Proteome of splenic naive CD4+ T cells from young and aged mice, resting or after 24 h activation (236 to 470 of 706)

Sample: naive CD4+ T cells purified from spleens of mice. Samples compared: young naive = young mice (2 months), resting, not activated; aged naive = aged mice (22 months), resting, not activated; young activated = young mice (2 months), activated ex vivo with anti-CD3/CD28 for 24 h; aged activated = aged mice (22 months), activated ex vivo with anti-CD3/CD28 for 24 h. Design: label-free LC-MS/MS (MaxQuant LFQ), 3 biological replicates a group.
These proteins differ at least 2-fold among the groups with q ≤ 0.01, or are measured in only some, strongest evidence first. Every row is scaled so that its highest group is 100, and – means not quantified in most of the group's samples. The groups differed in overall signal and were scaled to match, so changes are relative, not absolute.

• Lef1 [P27782] [young naive = 100, aged naive = 57, young activated = 41, aged activated = 27]
• H1-5 [P43276] [young naive = 98, aged naive = 100, young activated = 35, aged activated = 49]
• Rpl27 [P61358] [young naive = 46, aged naive = 45, young activated = 100, aged activated = 83]
• Rp1 [P56716] [young naive = 100, aged naive = 100, young activated = 31, aged activated = 48]
• Psmb10 [O35955] [young naive = 100, aged naive = 97, young activated = 38, aged activated = 57]
• Eif2s3x [Q9Z0N1] [young naive = 46, aged naive = 46, young activated = 100, aged activated = 89]
• Cnp [P16330] [young naive = 100, aged naive = 94, young activated = 40, aged activated = 59]
• Znf22 [Q9ERU3] [young naive = 100, aged naive = 87, young activated = 38, aged activated = 42]
• Tpp1 [O89023] [young naive = 75, aged naive = 100, young activated = 31, aged activated = 33]
• Mthfd1 [Q922D8] [young naive = 44, aged naive = 47, young activated = 100, aged activated = 87]
• Sh2d1a [O88890] [young naive = 58, aged naive = 100, young activated = 28, aged activated = 48]
• Psmb9 [P28076] [young naive = 100, aged naive = 96, young activated = 38, aged activated = 59]
• Cotl1 [Q9CQI6] [young naive = 100, aged naive = 75, young activated = 42, aged activated = 41]
• Nolc1 [E9Q5C9] [young naive = 29, aged naive = 35, young activated = 100, aged activated = 76]
• Arhgap15 [Q811M1] [young naive = 100, aged naive = 61, young activated = 19, aged activated = 22]
• Ncl [P09405] [young naive = 48, aged naive = 46, young activated = 100, aged activated = 88]
• Wdr3 [Q8BHB4] [young naive = 22, aged naive = 31, young activated = 100, aged activated = 72]
• Cnn2 [Q08093] [young naive = 100, aged naive = 71, young activated = 38, aged activated = 38]
• Shmt1 [P50431] [young naive = 33, aged naive = 35, young activated = 100, aged activated = 74]
• Tmsb10 [Q6ZWY8] [young naive = 100, aged naive = 64, young activated = 41, aged activated = 38]
• Rps10 [P63325] [young naive = 46, aged naive = 44, young activated = 100, aged activated = 91]
• Dffa [O54786] [young naive = 100, aged naive = 65, young activated = 40, aged activated = 37]
• Mecp2 [Q9Z2D6] [young naive = 100, aged naive = 92, young activated = 35, aged activated = 45]
• Etf1 [Q8BWY3] [young naive = 44, aged naive = 48, young activated = 100, aged activated = 82]
• Eif3i [Q9QZD9] [young naive = 43, aged naive = 48, young activated = 100, aged activated = 82]
• Il16 [O54824] [young naive = 100, aged naive = 74, young activated = 40, aged activated = 38]
• Rps11 [P62281] [young naive = 46, aged naive = 44, young activated = 100, aged activated = 91]
• Rps21 [Q9CQR2] [young naive = 44, aged naive = 39, young activated = 98, aged activated = 100]
• Carmil2 [Q3V3V9] [young naive = 63, aged naive = 100, young activated = 27, aged activated = 35]
• Rps7 [P62082] [young naive = 45, aged naive = 44, young activated = 100, aged activated = 84]
• Rpl4 [Q9D8E6] [young naive = 53, aged naive = 47, young activated = 100, aged activated = 85]
• Ubl4a [P21126] [young naive = 21, aged naive = 14, young activated = 100, aged activated = 63]
• Bccip [Q9CWI3] [young naive = 39, aged naive = 50, young activated = 100, aged activated = 81]
• Ccr7 [P47774] [young naive = 50, aged naive = 24, young activated = 100, aged activated = 59]
• Ppp2r1b [Q7TNP2] [young naive = 46, aged naive = 30, young activated = 100, aged activated = 71]
• Tap2 [P36371] [young naive = 86, aged naive = 100, young activated = 36, aged activated = 79]
• Eif3f [Q9DCH4] [young naive = 48, aged naive = 46, young activated = 100, aged activated = 89]
• H2-Q7 [P14429] [young naive = 79, aged naive = 100, young activated = 30, aged activated = 68]
• Capn2 [O08529] [young naive = 83, aged naive = 100, young activated = 38, aged activated = 60]
• Acaa2 [Q8BWT1] [young naive = 100, aged naive = 69, young activated = 42, aged activated = 42]
• Rps3a [P97351] [young naive = 46, aged naive = 46, young activated = 100, aged activated = 84]
• Fdps [Q920E5] [young naive = 41, aged naive = 47, young activated = 100, aged activated = 96]
• Rps17 [P63276] [young naive = 45, aged naive = 43, young activated = 100, aged activated = 89]
• Ifrd2 [Q9D8U0] [young naive = 27, aged naive = 26, young activated = 100, aged activated = 57]
• Rps14 [P62264] [young naive = 50, aged naive = 46, young activated = 100, aged activated = 89]
• Ostf1 [Q62422] [young naive = 82, aged naive = 100, young activated = 41, aged activated = 56]
• Gars1 [Q9CZD3] [young naive = 44, aged naive = 55, young activated = 100, aged activated = 92]
• Rpsa [P14206] [young naive = 44, aged naive = 43, young activated = 100, aged activated = 80]
• Il2rg [P34902] [young naive = 27, aged naive = 33, young activated = 65, aged activated = 100]
• Naca [P70670] [young naive = 43, aged naive = 38, young activated = 100, aged activated = 74]
• Tmsb4x [P20065] [young naive = 100, aged naive = 75, young activated = 41, aged activated = 45]
• Arhgap4 [B1AUY3] [young naive = 100, aged naive = 81, young activated = 32, aged activated = 42]
• Iqgap1 [Q9JKF1] [young naive = 74, aged naive = 100, young activated = 45, aged activated = 67]
• Rpl30 [P62889] [young naive = 49, aged naive = 44, young activated = 100, aged activated = 94]
• Rpl6 [P47911] [young naive = 49, aged naive = 47, young activated = 100, aged activated = 84]
• Ddx18 [Q8K363] [young naive = 48, aged naive = 43, young activated = 100, aged activated = 82]
• Rps9 [Q6ZWN5] [young naive = 45, aged naive = 44, young activated = 100, aged activated = 82]
• Ddx51 [Q6P9R1] [young naive = 100, aged naive = 74, young activated = 43, aged activated = 40]
• Ppid [Q9CR16] [young naive = 46, aged naive = 49, young activated = 100, aged activated = 81]
• Ada [P03958] [young naive = 83, aged naive = 100, young activated = 38, aged activated = 48]
• Isg20 [Q9JL16] [young naive = 48, aged naive = 100, young activated = 29, aged activated = 30]
• Nudc [O35685] [young naive = 46, aged naive = 49, young activated = 100, aged activated = 98]
• Cct4 [P80315] [young naive = 53, aged naive = 49, young activated = 100, aged activated = 94]
• H2ax [P27661] [young naive = 100, aged naive = 99, young activated = 32, aged activated = 48]
• Ifi30 [Q9ESY9] [young naive = 33, aged naive = 100, young activated = 30, aged activated = 40]
• Rps2 [P25444] [young naive = 53, aged naive = 44, young activated = 100, aged activated = 88]
• Elp2 [Q91WG4] [young naive = 55, aged naive = 31, young activated = 100, aged activated = 98]
• Pdlim1 [O70400] [young naive = 100, aged naive = 56, young activated = 52, aged activated = 41]
• Imp3 [Q921Y2] [young naive = 42, aged naive = 38, young activated = 100, aged activated = 74]
• Capn1 [O35350] [young naive = 100, aged naive = 97, young activated = 47, aged activated = 58]
• Rplp0 [P14869] [young naive = 53, aged naive = 47, young activated = 100, aged activated = 86]
• Satb1 [Q60611] [young naive = 60, aged naive = 44, young activated = 42, aged activated = 100]
• Eif3h [Q91WK2] [young naive = 48, aged naive = 49, young activated = 100, aged activated = 98]
• Coro7 [Q9D2V7] [young naive = 100, aged naive = 85, young activated = 43, aged activated = 50]
• Vamp8 [O70404] [young naive = 65, aged naive = 100, young activated = 39, aged activated = 67]
• Tecpr1 [Q80VP0] [young naive = 100, aged naive = 63, young activated = 39, aged activated = 34]
• Tfip11 [Q9ERA6] [young naive = 19, aged naive = 63, young activated = 100, aged activated = 59]
• Rps4x [P62702] [young naive = 47, aged naive = 47, young activated = 100, aged activated = 83]
• Rps23 [P62267] [young naive = 48, aged naive = 42, young activated = 100, aged activated = 94]
• Cbx1 [P83917] [young naive = 100, aged naive = 92, young activated = 45, aged activated = 50]
• Cd247 [P24161] [young naive = 100, aged naive = 67, young activated = 27, aged activated = 37]
• Gimap4 [Q99JY3] [young naive = 100, aged naive = 99, young activated = 42, aged activated = 59]
• Casp3 [P70677] [young naive = 25, aged naive = 100, young activated = 72, aged activated = 95]
• Las1l [A2BE28] [young naive = 31, aged naive = 39, young activated = 100, aged activated = 88]
• Bop1 [P97452] [young naive = 45, aged naive = 40, young activated = 100, aged activated = 86]
• Rpl38 [Q9JJI8] [young naive = 51, aged naive = 37, young activated = 100, aged activated = 73]
• Cd2 [P08920] [young naive = 30, aged naive = 36, young activated = 48, aged activated = 100]
• Ablim1 [Q8K4G5] [young naive = 100, aged naive = 59, young activated = 15, aged activated = 29]
• Lasp1 [Q61792] [young naive = 100, aged naive = 84, young activated = 40, aged activated = 45]
• Prkca [P20444] [young naive = 34, aged naive = 53, young activated = 89, aged activated = 100]
• Rps18-ps6 [F6YVP7] [young naive = 52, aged naive = 47, young activated = 100, aged activated = 86]
• Rps3 [P62908] [young naive = 48, aged naive = 47, young activated = 100, aged activated = 84]
• Ctss [O70370] [young naive = 72, aged naive = 100, young activated = 37, aged activated = 46]
• Nol6 [Q8R5K4] [young naive = 38, aged naive = 29, young activated = 93, aged activated = 100]
• Gbp9 [Q8BTS3] [young naive = 100, aged naive = 81, young activated = 35, aged activated = 63]
• Npm1 [Q61937] [young naive = 46, aged naive = 40, young activated = 100, aged activated = 88]
• Hmgn2 [P09602] [young naive = 100, aged naive = 81, young activated = 44, aged activated = 44]
• Acat1 [Q8QZT1] [young naive = 100, aged naive = 75, young activated = 44, aged activated = 45]
• Arhgdib [Q61599] [young naive = 100, aged naive = 72, young activated = 39, aged activated = 46]
• Cdv3 [Q4VAA2] [young naive = 49, aged naive = 45, young activated = 100, aged activated = 81]
• Twf2 [Q9Z0P5] [young naive = 100, aged naive = 79, young activated = 43, aged activated = 55]
• Mdp1 [Q9D967] [young naive = 100, aged naive = 75, young activated = 45, aged activated = 43]
• Bag6 [Q9Z1R2] [young naive = 39, aged naive = 46, young activated = 100, aged activated = 89]
• Cd3g [P11942] [young naive = 100, aged naive = 84, young activated = 38, aged activated = 53]
• Tmem33 [Q9CR67] [young naive = 34, aged naive = 66, young activated = 100, aged activated = 94]
• Mndal [D0QMC3] [young naive = 100, aged naive = 80, young activated = 39, aged activated = 51]
• Rpl17 [Q9CPR4] [young naive = 45, aged naive = 43, young activated = 100, aged activated = 85]
• Cct2 [P80314] [young naive = 48, aged naive = 46, young activated = 100, aged activated = 86]
• Rps19 [Q9CZX8] [young naive = 50, aged naive = 48, young activated = 100, aged activated = 87]
• Rps15 [P62843] [young naive = 40, aged naive = 37, young activated = 100, aged activated = 82]
• Dguok [Q9QX60] [young naive = 100, aged naive = 89, young activated = 25, aged activated = 40]
• Birc6 [O88738] [young naive = 35, aged naive = 28, young activated = 100, aged activated = 76]
• Hspe1 [Q64433] [young naive = 49, aged naive = 44, young activated = 100, aged activated = 82]
• Parp3 [Q3ULW8] [young naive = 100, aged naive = 86, young activated = 41, aged activated = 54]
• Npm3 [Q9CPP0] [young naive = 56, aged naive = 40, young activated = 100, aged activated = 90]
• Isyna1 [Q9JHU9] [young naive = 41, aged naive = 50, young activated = 100, aged activated = 76]
• Inpp1 [P49442] [young naive = 100, aged naive = 91, young activated = 39, aged activated = 60]
• Rps27l [Q6ZWY3] [young naive = 38, aged naive = 61, young activated = 100, aged activated = 91]
• Lta4h [P24527] [young naive = 100, aged naive = 90, young activated = 44, aged activated = 47]
• Rpl22l1 [Q9D7S7] [young naive = 46, aged naive = 38, young activated = 100, aged activated = 73]
• Emc1 [Q8C7X2] [young naive = 34, aged naive = 26, young activated = 100, aged activated = 47]
• Nip7 [Q9CXK8] [young naive = 25, aged naive = 25, young activated = 100, aged activated = 64]
• Rpl11 [Q9CXW4] [young naive = 49, aged naive = 48, young activated = 100, aged activated = 90]
• H1-0 [P10922] [young naive = 74, aged naive = 100, young activated = 30, aged activated = 49]
• Rpl3 [P27659] [young naive = 51, aged naive = 48, young activated = 100, aged activated = 88]
• Trmt61a [Q80XC2] [young naive = 49, aged naive = 37, young activated = 100, aged activated = 70]
• Ptcd3 [Q14C51] [young naive = 37, aged naive = 50, young activated = 100, aged activated = 86]
• Cmas [Q99KK2] [young naive = 100, aged naive = 75, young activated = 45, aged activated = 43]
• Nle1 [Q8VEJ4] [young naive = 32, aged naive = 29, young activated = 100, aged activated = 61]
• Myo1g [Q5SUA5] [young naive = 96, aged naive = 100, young activated = 44, aged activated = 74]
• Rpl31 [P62900] [young naive = 55, aged naive = 49, young activated = 100, aged activated = 80]
• Rpl10 [Q6ZWV3] [young naive = 52, aged naive = 46, young activated = 100, aged activated = 89]
• H2bu2 [Q9D2U9] [young naive = 100, aged naive = 95, young activated = 32, aged activated = 32]
• Rnf213 [E9Q555] [young naive = 100, aged naive = 67, young activated = 23, aged activated = 45]
• Hmgb1 [P63158] [young naive = 100, aged naive = 92, young activated = 44, aged activated = 48]
• Hspa9 [P38647] [young naive = 50, aged naive = 50, young activated = 100, aged activated = 97]
• Rps26 [P62855] [young naive = 51, aged naive = 43, young activated = 100, aged activated = 87]
• Utp4 [Q8R2N2] [young naive = 26, aged naive = 34, young activated = 100, aged activated = 79]
• Anp32a [O35381] [young naive = 100, aged naive = 70, young activated = 48, aged activated = 46]
• Aatf [Q9JKX4] [young naive = 43, aged naive = 32, young activated = 100, aged activated = 93]
• Rgs14 [P97492] [young naive = 100, aged naive = 49, young activated = 37, aged activated = 28]
• Rpl8 [P62918] [young naive = 55, aged naive = 49, young activated = 100, aged activated = 84]
• Eif5b [Q05D44] [young naive = 45, aged naive = 53, young activated = 100, aged activated = 94]
• Arhgap45 [Q3TBD2] [young naive = 100, aged naive = 81, young activated = 42, aged activated = 45]
• Taldo1 [Q93092] [young naive = 100, aged naive = 92, young activated = 46, aged activated = 50]
• H4c1 [P62806] [young naive = 100, aged naive = 93, young activated = 44, aged activated = 47]
• Eif3g [Q9Z1D1] [young naive = 46, aged naive = 45, young activated = 100, aged activated = 90]
• Mat2a [Q3THS6] [young naive = 50, aged naive = 53, young activated = 100, aged activated = 89]
• Kars1 [Q99MN1] [young naive = 50, aged naive = 52, young activated = 100, aged activated = 86]
• H2bc12 [Q8CGP1] [young naive = 97, aged naive = 100, young activated = 44, aged activated = 57]
• Eif2a [Q8BJW6] [young naive = 43, aged naive = 47, young activated = 100, aged activated = 78]
• Eif3m [Q99JX4] [young naive = 49, aged naive = 44, young activated = 100, aged activated = 90]
• Aimp2 [Q8R010] [young naive = 43, aged naive = 41, young activated = 100, aged activated = 88]
• Rpl7a [P12970] [young naive = 47, aged naive = 50, young activated = 100, aged activated = 82]
• Lmnb2 [P21619] [young naive = 100, aged naive = 86, young activated = 46, aged activated = 48]
• Mars1 [Q68FL6] [young naive = 46, aged naive = 51, young activated = 100, aged activated = 86]
• Gcn1 [E9PVA8] [young naive = 46, aged naive = 45, young activated = 100, aged activated = 83]
• Hdlbp [Q8VDJ3] [young naive = 33, aged naive = 57, young activated = 100, aged activated = 85]
• Rps6 [P62754] [young naive = 51, aged naive = 49, young activated = 100, aged activated = 88]
• Cyth1 [Q9QX11] [young naive = 100, aged naive = 90, young activated = 34, aged activated = 43]
• Rpl15 [Q9CZM2] [young naive = 55, aged naive = 50, young activated = 100, aged activated = 88]
• Rps25 [P62852] [young naive = 49, aged naive = 44, young activated = 100, aged activated = 89]
• Rps15a [P62245] [young naive = 51, aged naive = 47, young activated = 100, aged activated = 90]
• Pik3cd [O35904] [young naive = 100, aged naive = 52, young activated = 46, aged activated = 41]
• Pck2 [Q8BH04] [young naive = 49, aged naive = 100, young activated = 26, aged activated = 51]
• Ints7 [Q7TQK1] [young naive = 38, aged naive = 38, young activated = 100, aged activated = 70]
• Cd3e [P22646] [young naive = 100, aged naive = 57, young activated = 23, aged activated = 28]
• Lap3 [Q9CPY7] [young naive = 41, aged naive = 51, young activated = 100, aged activated = 87]
• Rfc2 [Q9WUK4] [young naive = 38, aged naive = 69, young activated = 100, aged activated = 82]
• Tapbpl [Q8VD31] [young naive = 41, aged naive = 91, young activated = 39, aged activated = 100]
• Rpl18 [P35980] [young naive = 48, aged naive = 47, young activated = 100, aged activated = 82]
• Chmp1b2 [Q9CQD4] [young naive = 98, aged naive = 100, young activated = 43, aged activated = 53]
• Tspoap1 [Q7TNF8] [young naive = 100, aged naive = 68, young activated = 32, aged activated = 41]
• Snd1 [Q78PY7] [young naive = 47, aged naive = 64, young activated = 100, aged activated = 93]
• P4hb [P09103] [young naive = 48, aged naive = 93, young activated = 83, aged activated = 100]
• Rpl7l1 [Q9D8M4] [young naive = 46, aged naive = 45, young activated = 100, aged activated = 88]
• Fkbp4 [P30416] [young naive = 58, aged naive = 47, young activated = 100, aged activated = 100]
• Lsp1 [P19973] [young naive = 89, aged naive = 100, young activated = 47, aged activated = 57]
• Rps24 [P62849] [young naive = 46, aged naive = 43, young activated = 100, aged activated = 96]
• Ethe1 [Q9DCM0] [young naive = 89, aged naive = 100, young activated = 44, aged activated = 57]
• Bles03 [Q8VD62] [young naive = 100, aged naive = 70, young activated = 35, aged activated = 33]
• Rps27 [Q6ZWU9] [young naive = 58, aged naive = 50, young activated = 100, aged activated = 97]
• Zfp982 [A2A8Q4] [young naive = 46, aged naive = 43, young activated = 100, aged activated = 89]
• Eef1a1 [P10126] [young naive = 55, aged naive = 46, young activated = 100, aged activated = 83]
• Xpo5 [Q924C1] [young naive = 40, aged naive = 40, young activated = 100, aged activated = 82]
• Pold1 [P52431] [young naive = 27, aged naive = 51, young activated = 100, aged activated = 88]
• Phgdh [Q61753] [young naive = 48, aged naive = 63, young activated = 100, aged activated = 78]
• Nol11 [Q8BJW5] [young naive = 42, aged naive = 37, young activated = 100, aged activated = 96]
• Ass1 [P16460] [young naive = 100, aged naive = 63, young activated = 49, aged activated = 41]
• Wdr43 [Q6ZQL4] [young naive = 46, aged naive = 41, young activated = 100, aged activated = 74]
• Pycard [Q9EPB4] [young naive = 100, aged naive = 77, young activated = 49, aged activated = 47]
• Prdx5 [P99029] [young naive = 96, aged naive = 100, young activated = 42, aged activated = 58]
• Prdx4 [O08807] [young naive = 35, aged naive = 100, young activated = 45, aged activated = 58]
• Gpsm3 [Q3U1Z5] [young naive = 89, aged naive = 100, young activated = 38, aged activated = 54]
• Oat [P29758] [young naive = 41, aged naive = 59, young activated = 100, aged activated = 82]
• Macroh2a1 [Q9QZQ8] [young naive = 100, aged naive = 80, young activated = 45, aged activated = 45]
• Eif4a2 [P10630] [young naive = 100, aged naive = 70, young activated = 47, aged activated = 53]
• Naa50 [Q6PGB6] [young naive = 48, aged naive = 50, young activated = 100, aged activated = 86]
• Rpl27a [P14115] [young naive = 48, aged naive = 48, young activated = 100, aged activated = 74]
• Flna [Q8BTM8] [young naive = 100, aged naive = 94, young activated = 48, aged activated = 55]
• Stat3 [P42227] [young naive = 80, aged naive = 82, young activated = 42, aged activated = 100]
• H1-4 [P43274] [young naive = 100, aged naive = 98, young activated = 38, aged activated = 50]
• Cdkn2aip [Q8BI72] [young naive = 81, aged naive = 100, young activated = 26, aged activated = 49]
• Wdr77 [Q99J09] [young naive = 41, aged naive = 42, young activated = 100, aged activated = 76]
• H2-L [P01897] [young naive = 70, aged naive = 100, young activated = 36, aged activated = 89]
• Coro1a [O89053] [young naive = 100, aged naive = 83, young activated = 45, aged activated = 52]
• H3c2 [P84228] [young naive = 94, aged naive = 100, young activated = 42, aged activated = 53]
• Lbr [Q3U9G9] [young naive = 100, aged naive = 89, young activated = 44, aged activated = 53]
• Anxa11 [P97384] [young naive = 99, aged naive = 100, young activated = 49, aged activated = 66]
• Nat10 [Q8K224] [young naive = 54, aged naive = 50, young activated = 100, aged activated = 84]
• Utp15 [Q8C7V3] [young naive = 44, aged naive = 47, young activated = 100, aged activated = 69]
• Acadl [P51174] [young naive = 71, aged naive = 100, young activated = 40, aged activated = 70]
• Glo1 [Q9CPU0] [young naive = 100, aged naive = 83, young activated = 56, aged activated = 48]
• Eef1e1 [Q9D1M4] [young naive = 48, aged naive = 51, young activated = 100, aged activated = 94]
• Fyb1 [O35601] [young naive = 100, aged naive = 86, young activated = 41, aged activated = 51]
• G3bp2 [P97379] [young naive = 36, aged naive = 43, young activated = 100, aged activated = 97]
• Timm23 [Q9WTQ8] [young naive = 40, aged naive = 43, young activated = 100, aged activated = 99]
• Lrrc59 [Q922Q8] [young naive = 41, aged naive = 71, young activated = 100, aged activated = 100]
• Nudt5 [Q9JKX6] [young naive = 49, aged naive = 48, young activated = 100, aged activated = 87]
• Ppp1r14b [Q62084] [young naive = 36, aged naive = 29, young activated = 100, aged activated = 52]
• Slc25a12 [Q8BH59] [young naive = 100, aged naive = 77, young activated = 47, aged activated = 46]
• Idh2 [P54071] [young naive = 100, aged naive = 69, young activated = 47, aged activated = 49]
• Psmg1 [Q9JK23] [young naive = 49, aged naive = 45, young activated = 100, aged activated = 73]
• Grb2 [Q60631] [young naive = 86, aged naive = 100, young activated = 46, aged activated = 54]
• Rps28 [P62858] [young naive = 45, aged naive = 47, young activated = 100, aged activated = 94]
• Cdk6 [Q64261] [young naive = 46, aged naive = 61, young activated = 61, aged activated = 100]
• Hyou1 [Q9JKR6] [young naive = 48, aged naive = 74, young activated = 82, aged activated = 100]
• Wdr75 [Q3U821] [young naive = 23, aged naive = 44, young activated = 100, aged activated = 59]
• Abcf3 [Q8K268] [young naive = 37, aged naive = 49, young activated = 100, aged activated = 65]
• Nfatc2ip [O09130] [young naive = 96, aged naive = 100, young activated = 47, aged activated = 40]
• Cggbp1 [Q8BHG9] [young naive = 100, aged naive = 88, young activated = 39, aged activated = 45]
• Rpl21 [O09167] [young naive = 55, aged naive = 47, young activated = 100, aged activated = 78]
• Bin2 [D3Z6Q9] [young naive = 94, aged naive = 100, young activated = 48, aged activated = 55]
• Eif3e [P60229] [young naive = 50, aged naive = 47, young activated = 100, aged activated = 84]
• Tbc1d10c [Q8C9V1] [young naive = 100, aged naive = 83, young activated = 44, aged activated = 40]